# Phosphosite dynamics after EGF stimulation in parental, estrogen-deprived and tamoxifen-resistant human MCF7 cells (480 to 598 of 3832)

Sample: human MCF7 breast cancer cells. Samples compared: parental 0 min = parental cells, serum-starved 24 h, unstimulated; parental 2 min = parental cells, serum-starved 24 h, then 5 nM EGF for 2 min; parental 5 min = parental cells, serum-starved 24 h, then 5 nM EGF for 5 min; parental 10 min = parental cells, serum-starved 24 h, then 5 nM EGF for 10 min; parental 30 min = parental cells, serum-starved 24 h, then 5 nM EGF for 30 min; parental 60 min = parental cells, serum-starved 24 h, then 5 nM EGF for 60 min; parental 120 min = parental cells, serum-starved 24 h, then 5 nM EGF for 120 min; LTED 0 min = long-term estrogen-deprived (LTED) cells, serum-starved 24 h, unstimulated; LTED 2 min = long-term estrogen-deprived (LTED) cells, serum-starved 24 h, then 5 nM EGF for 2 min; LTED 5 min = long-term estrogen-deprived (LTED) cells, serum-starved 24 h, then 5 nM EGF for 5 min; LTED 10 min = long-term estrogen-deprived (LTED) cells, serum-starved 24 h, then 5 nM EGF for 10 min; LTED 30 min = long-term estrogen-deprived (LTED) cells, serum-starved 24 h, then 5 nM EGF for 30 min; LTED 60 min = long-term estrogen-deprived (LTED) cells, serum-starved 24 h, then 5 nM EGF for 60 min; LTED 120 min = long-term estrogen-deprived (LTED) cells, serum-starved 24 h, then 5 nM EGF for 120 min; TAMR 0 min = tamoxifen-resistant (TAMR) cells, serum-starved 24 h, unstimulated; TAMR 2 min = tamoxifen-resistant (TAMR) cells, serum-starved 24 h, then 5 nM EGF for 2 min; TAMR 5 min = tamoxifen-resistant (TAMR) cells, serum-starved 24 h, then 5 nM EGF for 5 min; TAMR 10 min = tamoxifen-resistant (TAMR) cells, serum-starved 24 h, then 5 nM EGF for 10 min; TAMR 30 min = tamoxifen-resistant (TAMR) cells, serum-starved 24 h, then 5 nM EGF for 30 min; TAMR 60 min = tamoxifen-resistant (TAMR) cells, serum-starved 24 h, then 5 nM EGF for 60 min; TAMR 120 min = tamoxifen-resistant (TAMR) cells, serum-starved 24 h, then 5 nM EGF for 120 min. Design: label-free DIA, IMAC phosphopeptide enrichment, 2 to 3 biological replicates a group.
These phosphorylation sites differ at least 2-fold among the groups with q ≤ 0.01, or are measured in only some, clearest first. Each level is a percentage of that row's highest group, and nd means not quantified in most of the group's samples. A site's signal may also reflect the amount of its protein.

gene name	site	accession	description	parental 0 min	parental 2 min	parental 5 min	parental 10 min	parental 30 min	parental 60 min	parental 120 min	LTED 0 min	LTED 2 min	LTED 5 min	LTED 10 min	LTED 30 min	LTED 60 min	LTED 120 min	TAMR 0 min	TAMR 2 min	TAMR 5 min	TAMR 10 min	TAMR 30 min	TAMR 60 min	TAMR 120 min
PREX1	S1159	Q8TCU6	Phosphatidylinositol 3,4,5-trisphosphate-dependent Rac exchanger 1 protein	15	17	14	12	17	19	18	100	95	93	84	92	73	85	37	25	24	27	27	36	34
ZNF185	S465	O15231	Zinc finger protein 185	32	25	27	35	33	32	33	89	84	90	97	93	91	100	23	25	25	26	25	19	20
ACSS2	S30	Q9NR19	Acetyl-coenzyme A synthetase, cytoplasmic	29	29	29	27	30	30	33	94	99	83	100	100	94	97	28	23	24	26	27	28	30
JMJD1C	S1185	Q15652	Probable JmjC domain-containing histone demethylation protein 2C	90	100	97	81	95	94	93	nd	nd	nd	nd	nd	nd	nd	nd	2	nd	nd	nd	nd	21
PREX1	S319	Q8TCU6	Phosphatidylinositol 3,4,5-trisphosphate-dependent Rac exchanger 1 protein	nd	2	nd	6	4	nd	nd	26	36	38	27	38	29	29	27	100	79	27	22	20	20
PPFIBP1	S794	Q86W92	Liprin-beta-1	96	100	93	91	96	97	93	89	87	85	84	83	81	83	23	22	22	23	21	27	26
PHLDB1	S520	Q86UU1	Pleckstrin homology-like domain family B member 1	75	86	76	88	96	93	100	30	29	nd	26	34	nd	34	nd	8	nd	nd	nd	nd	6
ARMC1	S260	Q9NVT9	Armadillo repeat-containing protein 1	11	nd	14	17	17	15	12	nd	nd	nd	nd	33	32	24	91	100	87	89	96	95	84
KCNH2	S1137	Q12809	Voltage-gated inwardly rectifying potassium channel KCNH2	98	92	83	77	87	100	89	29	29	28	27	29	31	37	14	nd	nd	nd	10	nd	11
ANKRD39	S153	Q53RE8	Ankyrin repeat domain-containing protein 39	81	84	85	74	91	100	90	35	42	32	28	33	31	31	13	21	17	14	12	10	11
HDGF	S107	P51858	Hepatoma-derived growth factor	7	11	39	100	18	13	9	11	9	19	48	39	24	13	14	29	79	84	77	45	23
ZNF608	S1453	Q9ULD9	Zinc finger protein 608	72	100	83	82	88	80	85	8	10	nd	8	nd	11	9	9	nd	nd	nd	nd	nd	nd
AGFG1	S293	P52594	Arf-GAP domain and FG repeat-containing protein 1	8	nd	9	11	nd	6	6	19	nd	18	nd	16	20	15	57	100	100	85	100	75	49
BCR	S1264	P11274	Breakpoint cluster region protein	12	31	34	12	14	16	12	40	82	100	55	47	60	42	36	82	90	51	52	44	41
SRC	S17	P12931	Proto-oncogene tyrosine-protein kinase Src	97	75	86	87	98	97	100	18	16	17	15	16	16	16	28	34	27	30	30	29	36
PGAM1	S23	P18669	Phosphoglycerate mutase 1	1	1	15	19	25	26	1	100	87	98	83	92	76	76	69	66	50	66	67	65	69
RAPGEFL1	S313	Q9UHV5	Rap guanine nucleotide exchange factor-like 1	74	71	85	76	89	76	100	5	7	6	6	5	8	8	18	19	18	16	14	20	18
MDC1	S955	Q14676	Mediator of DNA damage checkpoint protein 1	11	nd	6	5	6	11	15	4	3	3	nd	3	4	nd	100	100	61	98	86	51	55
TBX3	S438	O15119	T-box transcription factor TBX3	nd	10	10	nd	10	9	nd	nd	8	7	nd	nd	6	nd	59	64	100	53	61	51	72
FLNA	S2158	P21333	Filamin-A	7	7	9	7	10	10	9	51	55	50	63	80	80	100	22	27	34	34	48	44	35
FASN	S361	P49327	Fatty acid synthase	22	25	26	25	29	26	26	80	79	74	85	97	87	100	24	26	28	27	30	30	25
RBL1	S988	P28749	Retinoblastoma-like protein 1	19	13	26	33	38	62	43	84	77	100	87	85	69	74	23	9	3	nd	nd	nd	nd
MBOAT2	T474	Q6ZWT7	Membrane-bound glycerophospholipid O-acyltransferase 2	nd	nd	3	nd	5	nd	nd	49	24	48	31	38	21	13	82	96	69	79	100	77	81
RHBDF2	S113	Q6PJF5	Inactive rhomboid protein 2	93	82	82	95	86	84	100	14	7	13	19	20	22	14	20	20	20	11	15	7	16
MAP2	T1649	P11137	Microtubule-associated protein 2	10	7	6	7	7	7	6	85	100	85	77	76	76	83	6	7	7	6	6	8	7
BRAF	S750	P15056	Serine/threonine-protein kinase B-raf	2	nd	19	23	33	25	14	68	62	65	58	74	96	100	nd	15	16	33	33	40	nd
SRCAP	S2725	Q6ZRS2	Helicase SRCAP	3	nd	5	13	2	2	3	nd	nd	10	61	6	3	nd	4	29	100	81	18	8	5
PIMREG	S131	Q9BSJ6	Protein PIMREG	89	71	66	73	74	90	100	71	76	66	62	60	64	73	15	11	19	12	13	12	13
RPS6KB1	T444	P23443	Ribosomal protein S6 kinase beta-1	1	14	76	35	9	5	2	6	16	34	45	8	16	9	2	21	100	50	45	20	13
MLLT10	S217	P55197	Protein AF-10	92	100	71	81	83	71	90	16	11	nd	11	16	nd	9	57	58	72	55	32	27	65
AKT1S1	T246	Q96B36	Proline-rich AKT1 substrate 1	15	62	92	49	22	28	21	39	69	95	100	68	81	45	34	60	89	94	80	59	44
NPEPPS	S39	P55786	Puromycin-sensitive aminopeptidase	7	14	15	36	29	21	14	20	20	30	46	36	41	37	27	40	33	100	84	63	31
RBAK	S78	Q9NYW8	RB-associated KRAB zinc finger protein	96	75	82	79	100	85	100	23	18	22	28	27	30	28	18	28	23	15	20	13	18
PDHA1	S232	P08559	Pyruvate dehydrogenase E1 component subunit alpha, somatic form, mitochondrial	69	86	84	72	100	86	79	14	15	15	13	18	15	13	29	27	24	31	31	31	27
STK10	S20	O94804	Serine/threonine-protein kinase 10	25	26	2	19	39	27	24	67	79	75	79	92	65	100	41	48	72	42	52	73	56
HNRNPC	S115	P07910	Heterogeneous nuclear ribonucleoproteins C1/C2	4	4	9	48	10	3	3	4	9	37	17	27	10	2	2	23	67	100	25	9	10
GTF2F1	T156	P35269	General transcription factor IIF subunit 1	6	9	28	72	35	21	16	18	15	35	100	61	52	35	5	25	44	85	76	54	14
MICALL2	S294	Q8IY33	MICAL-like protein 2	61	60	62	55	64	63	56	100	87	67	78	70	64	85	12	10	nd	nd	nd	nd	nd
CBX5	S95	P45973	Chromobox protein homolog 5	nd	15	16	37	41	23	12	19	28	27	60	98	95	51	14	33	37	32	100	65	26
TBC1D30	S713	Q9Y2I9	TBC1 domain family member 30	82	90	90	91	95	100	99	89	56	91	93	93	86	46	12	6	13	12	13	12	15
FASN	T2204	P49327	Fatty acid synthase	9	4	14	17	14	11	13	35	29	47	57	100	81	51	5	8	19	22	29	20	30
PRKAA1	S496	Q13131	5'-AMP-activated protein kinase catalytic subunit alpha-1	7	nd	25	17	5	4	6	25	34	100	78	37	37	20	30	53	92	83	47	29	16
PXN	Y88	P49023	Paxillin	58	70	82	59	42	48	45	20	39	38	21	23	16	14	65	100	93	58	52	53	54
RPS6KB1	T252	P23443	Ribosomal protein S6 kinase beta-1	1	8	16	31	15	9	4	nd	2	12	28	22	19	6	1	100	27	29	22	15	8
CLMN	S635	Q96JQ2	Calmin	17	12	14	13	14	14	20	100	94	93	86	87	87	82	85	76	84	76	85	81	88
N4BP3	S159	O15049	NEDD4-binding protein 3	82	78	87	100	57	91	74	14	16	17	16	23	20	17	nd	6	8	16	8	5	6
AHNAK	S3412	Q09666	Neuroblast differentiation-associated protein AHNAK	37	56	100	64	37	46	37	27	39	37	42	32	27	28	16	17	17	17	16	14	11
CBY1	S20	Q9Y3M2	Protein chibby homolog 1	100	82	74	80	86	87	91	82	86	73	77	71	64	80	nd	4	20	12	nd	8	nd
ZNF592	S78	Q92610	Zinc finger protein 592	8	11	14	19	12	7	6	nd	4	5	7	12	7	6	81	79	100	89	74	78	63
GSTM3	S2	P21266	Glutathione S-transferase Mu 3	40	53	49	44	59	43	58	19	12	12	12	16	16	17	59	81	83	87	78	88	100
C2CD5	S659	Q86YS7	C2 domain-containing protein 5	100	84	73	72	54	59	74	69	70	71	61	47	36	41	30	23	27	26	16	14	17
PPP1R3E	S16	Q9H7J1	Protein phosphatase 1 regulatory subunit 3E	7	nd	nd	13	11	8	8	13	nd	10	10	12	10	nd	61	94	100	75	73	67	57
ZC3HC1	S354	Q86WB0	Zinc finger C3HC-type protein 1	12	14	28	100	62	32	16	17	19	54	83	53	35	24	50	82	83	89	70	59	40
PRC1	S4	O43663	Protein regulator of cytokinesis 1	43	45	36	34	38	26	31	96	94	90	90	88	100	73	8	12	20	12	14	12	12
TRPM7	S1404	Q96QT4	Transient receptor potential cation channel subfamily M member 7	nd	nd	5	4	nd	nd	6	76	100	71	80	89	81	85	nd	nd	nd	6	5	nd	nd
EPB41L2	S718	O43491	Band 4.1-like protein 2	41	57	41	nd	52	44	46	96	100	89	96	97	96	98	nd	8	nd	nd	nd	nd	nd
SSRP1	S667	Q08945	FACT complex subunit SSRP1	88	85	77	89	91	100	97	69	61	60	60	69	69	76	30	21	25	30	25	20	28
FLNA	S2053	P21333	Filamin-A	10	7	11	10	8	9	8	80	85	89	92	100	99	97	60	81	69	70	74	69	58
MARK2	S40	Q7KZI7	Serine/threonine-protein kinase MARK2	15	17	26	37	14	14	13	25	27	49	49	36	32	23	29	65	100	76	53	41	27
BAG3	S279	O95817	BAG family molecular chaperone regulator 3	71	100	79	63	83	86	97	40	33	28	29	16	30	39	16	6	3	5	4	11	10
BAG3	S275	O95817	BAG family molecular chaperone regulator 3	71	100	79	63	83	86	97	40	33	28	28	16	30	39	16	6	3	5	4	11	10
CEP170B	S421	Q9Y4F5	Centrosomal protein of 170 kDa protein B	nd	17	32	11	7	8	6	38	81	100	78	61	52	39	10	38	47	57	33	33	26
MAST4	S1779	O15021	Microtubule-associated serine/threonine-protein kinase 4	58	62	100	99	62	58	43	14	11	24	23	19	19	9	nd	6	7	3	nd	nd	nd
CARMIL1	S1331	Q5VZK9	F-actin-uncapping protein LRRC16A	10	12	17	14	15	13	10	71	71	95	91	100	93	68	32	45	54	52	46	46	34
CTNNAL1	S374	Q9UBT7	Alpha-catulin	22	20	17	19	20	21	25	25	20	24	19	21	20	20	98	76	88	88	87	100	94
EXOC1	S501	Q9NV70	Exocyst complex component 1	83	56	48	55	69	64	70	100	75	68	76	94	85	91	45	7	5	33	40	43	44
KIAA1671	S244	Q9BY89	Uncharacterized protein KIAA1671	13	17	28	16	16	18	16	25	51	67	49	53	48	29	62	92	100	70	65	61	59
CEP350	S2460	Q5VT06	Centrosome-associated protein 350	83	67	71	100	83	78	81	85	67	66	65	63	76	60	11	15	20	10	24	18	10
LIMA1	S369	Q9UHB6	LIM domain and actin-binding protein 1	7	5	3	7	7	8	5	28	22	23	18	27	25	22	26	87	100	22	25	25	14
OXR1	S202	Q8N573	Oxidation resistance protein 1	nd	14	70	100	61	29	12	16	26	67	77	73	56	28	3	22	66	51	58	51	23
FOSL2	S200	P15408	Fos-related antigen 2	100	89	75	89	92	99	99	60	59	56	47	64	64	80	26	19	23	22	21	28	41
BCL3	S374	P20749	B-cell lymphoma 3 protein	18	15	12	14	10	12	15	6	7	7	nd	2	6	4	100	38	44	70	71	80	98
FAM83B	S777	Q5T0W9	Protein FAM83B	31	32	32	33	41	47	47	29	25	22	36	37	38	39	74	16	10	49	76	96	100
DLG5	S295	Q8TDM6	Disks large homolog 5	96	95	80	86	95	91	100	23	nd	18	25	19	17	24	nd	16	11	10	nd	nd	8
ABLIM1	S706	O14639	Actin-binding LIM protein 1	93	98	90	87	99	91	100	14	14	17	16	18	21	12	55	34	35	48	46	49	54
FGD1	S82	P98174	FYVE, RhoGEF and PH domain-containing protein 1	50	66	100	95	73	67	71	24	20	66	79	55	10	23	nd	4	25	26	23	19	7
MYO9B	S1972	Q13459	Unconventional myosin-IXb	16	nd	14	15	16	17	17	22	28	23	30	30	27	24	66	86	100	48	51	52	55
GTF3C1	S1068	Q12789	General transcription factor 3C polypeptide 1	100	92	62	30	36	51	70	52	44	39	20	17	16	26	68	41	37	29	20	28	47
KBTBD7	S29	Q8WVZ9	Kelch repeat and BTB domain-containing protein 7	17	23	38	74	86	77	55	32	34	31	45	62	73	69	12	24	58	41	95	100	89
DENR	S20	O43583	Density-regulated protein	10	14	18	10	11	nd	12	46	52	81	100	54	74	49	38	49	85	60	62	57	35
ADSS2	S451	P30520	Adenylosuccinate synthetase isozyme 2	18	14	16	19	nd	19	17	88	100	91	89	97	100	96	75	52	55	56	55	62	60
PAK1	S204	Q13153	Serine/threonine-protein kinase PAK 1	nd	nd	nd	nd	nd	nd	nd	21	77	100	24	35	34	24	nd	5	6	2	nd	nd	nd
PREX1	S1195	Q8TCU6	Phosphatidylinositol 3,4,5-trisphosphate-dependent Rac exchanger 1 protein	nd	nd	2	14	2	2	nd	72	62	48	48	51	52	100	53	20	15	20	22	28	37
KCTD3	S711	Q9Y597	BTB/POZ domain-containing protein KCTD3	36	34	26	95	100	31	29	4	nd	10	10	10	10	13	4	3	7	12	14	14	13
JPH1	S452	Q9HDC5	Junctophilin-1	5	6	6	3	13	7	10	76	80	100	68	84	76	69	14	14	16	15	19	17	26
CDKN1A	S130	P38936	Cyclin-dependent kinase inhibitor 1	33	30	29	30	30	37	39	84	91	81	83	68	69	100	13	9	13	10	7	10	17
EIF3A	S584	Q14152	Eukaryotic translation initiation factor 3 subunit A	18	29	28	30	62	65	43	30	33	30	42	55	90	100	12	16	18	19	41	57	54
FLNA	T2599	P21333	Filamin-A	3	nd	nd	1	nd	2	nd	100	45	77	67	75	83	59	56	42	50	75	58	76	50
JPH1	T448	Q9HDC5	Junctophilin-1	5	6	6	3	13	7	10	76	80	100	68	84	76	69	22	14	16	15	19	17	26
RBM7	S136	Q9Y580	RNA-binding protein 7	nd	nd	9	12	8	nd	nd	nd	nd	nd	6	nd	nd	nd	38	95	100	84	100	68	31
NAB2	S171	Q15742	NGFI-A-binding protein 2	34	38	58	100	57	50	39	5	9	20	64	62	39	11	6	15	36	46	42	24	9
ZNF280D	S104	Q6N043	Zinc finger protein 280D	10	11	28	30	12	12	12	21	28	77	100	43	36	23	9	18	41	32	18	11	9
ATG9A	S828	Q7Z3C6	Autophagy-related protein 9A	43	61	54	45	51	34	34	9	9	10	6	8	8	8	100	91	87	49	66	46	54
UBE2V1	S146	Q13404	Ubiquitin-conjugating enzyme E2 variant 1	27	31	24	28	33	25	33	20	19	17	17	20	16	16	87	66	73	95	85	100	95
SNAP23	T144	O00161	Synaptosomal-associated protein 23	nd	nd	10	nd	nd	5	nd	60	56	83	100	93	98	63	nd	31	78	23	nd	16	nd
SIPA1L3	S158	O60292	Signal-induced proliferation-associated 1-like protein 3	46	38	61	42	59	52	54	65	100	74	88	68	72	81	9	8	11	13	17	14	21
ARHGAP29	S171	Q52LW3	Rho GTPase-activating protein 29	5	6	nd	5	5	9	6	94	39	40	38	73	43	100	nd	nd	nd	nd	nd	nd	nd
PACS2	S416	Q86VP3	Phosphofurin acidic cluster sorting protein 2	10	11	12	10	7	10	9	13	nd	20	15	14	15	13	37	80	100	47	45	40	38
USP14	S143	P54578	Ubiquitin carboxyl-terminal hydrolase 14	12	11	10	12	11	11	12	93	87	80	69	85	88	100	30	44	38	41	43	43	52
GAPDH	T184	P04406	Glyceraldehyde-3-phosphate dehydrogenase	19	34	33	18	25	21	43	12	11	10	6	11	8	12	94	74	54	72	80	73	100
SLC7A5	S35	Q01650	Large neutral amino acids transporter small subunit 1	99	100	92	95	88	41	61	4	nd	8	9	nd	10	7	9	nd	7	5	7	5	7
BCL3	S41	P20749	B-cell lymphoma 3 protein	27	20	21	24	25	25	21	21	19	13	19	17	14	18	98	63	81	75	100	98	100
MED24	S862	O75448	Mediator of RNA polymerase II transcription subunit 24	11	10	24	53	11	nd	nd	nd	nd	12	24	16	10	5	50	82	100	79	53	31	25
DPYSL2	T514	Q16555	Dihydropyrimidinase-related protein 2	34	24	17	16	20	21	29	72	76	49	100	42	64	60	20	15	7	9	9	9	nd
ARHGEF26	S340	Q96DR7	Rho guanine nucleotide exchange factor 26	nd	12	12	nd	nd	4	nd	26	50	57	24	22	40	17	41	82	100	41	44	34	34
CCDC85A	S347	Q96PX6	Coiled-coil domain-containing protein 85A	77	80	74	78	100	83	89	58	55	58	49	61	52	75	25	16	10	14	16	16	31
TEAD2	S260	Q15562	Transcriptional enhancer factor TEF-4	58	79	71	56	88	79	80	18	15	15	19	19	19	15	65	96	84	99	94	87	100
CNPY4	S58	Q8N129	Protein canopy homolog 4	nd	nd	nd	nd	nd	nd	nd	100	88	78	50	96	56	77	7	8	nd	nd	3	5	9
BOK	S8	Q9UMX3	Bcl-2-related ovarian killer protein	9	nd	13	10	8	18	11	98	86	85	71	73	80	100	nd	9	3	nd	nd	3	3
ARHGAP19	S422	Q14CB8	Rho GTPase-activating protein 19	10	15	27	27	24	21	14	31	37	55	60	50	51	43	62	66	46	100	100	78	53
CDC42EP4	S174	Q9H3Q1	Cdc42 effector protein 4	nd	9	100	70	nd	nd	nd	nd	15	39	50	18	14	6	1	18	90	60	17	11	nd
GAPVD1	S902	Q14C86	GTPase-activating protein and VPS9 domain-containing protein 1	20	21	7	7	6	6	7	20	6	5	5	6	6	4	48	100	96	61	57	53	27
PIP4P1	S162	Q86T03	Type 1 phosphatidylinositol 4,5-bisphosphate 4-phosphatase	4	3	13	21	12	8	7	28	32	62	100	90	99	52	4	12	36	27	20	22	11
RALGPS2	S422	Q86X27	Ras-specific guanine nucleotide-releasing factor RalGPS2	81	100	95	93	95	88	90	65	68	69	65	72	60	72	29	32	36	30	31	32	nd
JAG2	S1123	Q9Y219	Protein jagged-2	nd	nd	nd	nd	nd	nd	nd	nd	nd	nd	nd	nd	nd	nd	100	<1	nd	nd	nd	nd	nd
ZMYM4	S1181	Q5VZL5	Zinc finger MYM-type protein 4	22	18	37	36	21	19	26	8	11	58	64	22	16	10	16	44	100	85	39	19	11
KAT6A	S941	Q92794	Histone acetyltransferase KAT6A	12	12	23	58	32	11	12	10	17	33	70	49	29	15	30	66	100	97	99	74	36
C1QBP	S201	Q07021	Complement component 1 Q subcomponent-binding protein, mitochondrial	71	67	66	56	66	70	73	28	20	26	20	28	25	26	83	88	82	87	83	90	100
MINK1	S701	Q8N4C8	Misshapen-like kinase 1	50	65	53	40	50	54	50	31	42	31	24	26	25	31	83	100	90	86	81	78	90